## Culture-medium metabolites of mouse HL-1 atrial cardiomyocytes with or without MuRF1 knockdown, at rest, after cyclic stretch and after unloading

HL-1 is a mouse atrial cardiomyocyte cell line. MuRF1 (Trim63) is a muscle-specific E3 ubiquitin ligase that marks sarcomeric and metabolic proteins for degradation. The cells were grown on flexible membranes in serum-free medium and transduced with an adenovirus carrying shRNA against MuRF1 or a scrambled control. They were then left unstretched, cyclically stretched for 6 hours, or stretched and followed for 12 hours after the stretch stopped, mimicking mechanical unloading such as that produced by a ventricular assist device, and the medium was analysed by GC-MS.

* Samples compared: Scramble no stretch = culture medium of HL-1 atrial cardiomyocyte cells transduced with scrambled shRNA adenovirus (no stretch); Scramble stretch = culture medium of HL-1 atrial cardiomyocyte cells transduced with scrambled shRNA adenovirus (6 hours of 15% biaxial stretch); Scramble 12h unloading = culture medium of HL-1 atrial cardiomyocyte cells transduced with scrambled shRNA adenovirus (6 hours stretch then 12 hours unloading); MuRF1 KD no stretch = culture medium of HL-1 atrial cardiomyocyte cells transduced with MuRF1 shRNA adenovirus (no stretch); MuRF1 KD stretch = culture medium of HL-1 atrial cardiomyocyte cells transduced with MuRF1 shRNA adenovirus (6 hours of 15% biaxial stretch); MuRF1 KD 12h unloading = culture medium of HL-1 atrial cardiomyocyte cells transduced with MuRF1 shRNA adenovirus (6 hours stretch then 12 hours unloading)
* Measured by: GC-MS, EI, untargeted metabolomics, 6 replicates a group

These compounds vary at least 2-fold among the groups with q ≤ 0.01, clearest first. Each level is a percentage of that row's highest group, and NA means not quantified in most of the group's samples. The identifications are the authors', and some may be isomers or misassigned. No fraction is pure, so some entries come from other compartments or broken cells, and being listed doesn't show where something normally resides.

| name | Scramble no stretch | Scramble stretch | Scramble 12h unloading | MuRF1 KD no stretch | MuRF1 KD stretch | MuRF1 KD 12h unloading |
| --- | --- | --- | --- | --- | --- | --- |
| N-Methylglutamic acid | 12 | 16 | 7 | 44 | 100 | 84 |
| Methionine | 46 | 26 | 35 | 88 | 87 | 100 |
| Gluconic acid or Sugar acid | 39 | 26 | 30 | 36 | 34 | 100 |
| Citrulline | 12 | 26 | 68 | 27 | 71 | 100 |
| Aspartic acid | 100 | 26 | 21 | 56 | 53 | 46 |
| Aminomalonic acid | 55 | 34 | 29 | 75 | 100 | 84 |
| Uracil | 100 | 23 | 26 | 50 | 42 | 45 |
| 2-Oxoglutaric acid | 64 | 25 | 24 | 100 | 33 | 90 |
| Fructose | 25 | 42 | 54 | 57 | 72 | 100 |
| Vanillic acid | 42 | 65 | 25 | 40 | 68 | 100 |
| Pyruvic acid | 38 | 27 | 36 | 80 | 49 | 100 |
| Glutamic acid | 44 | 58 | 100 | 80 | 72 | 94 |
| Dihydroxyacetone | 85 | 66 | 100 | 52 | 52 | 47 |
| Proline | 100 | 69 | 48 | 76 | 87 | 87 |

Citrulline and N-methylglutamic acid are highest in medium from MuRF1-knockdown cells after stretch or unloading, whereas aspartic acid, uracil and proline peak in medium from unstretched control cells. Because this is conditioned medium, levels reflect both release by the cells and uptake of medium components such as amino acids and glucose, so a lower value can mean greater consumption. Media from knockdown cells gave somewhat higher overall signal than those from control cells.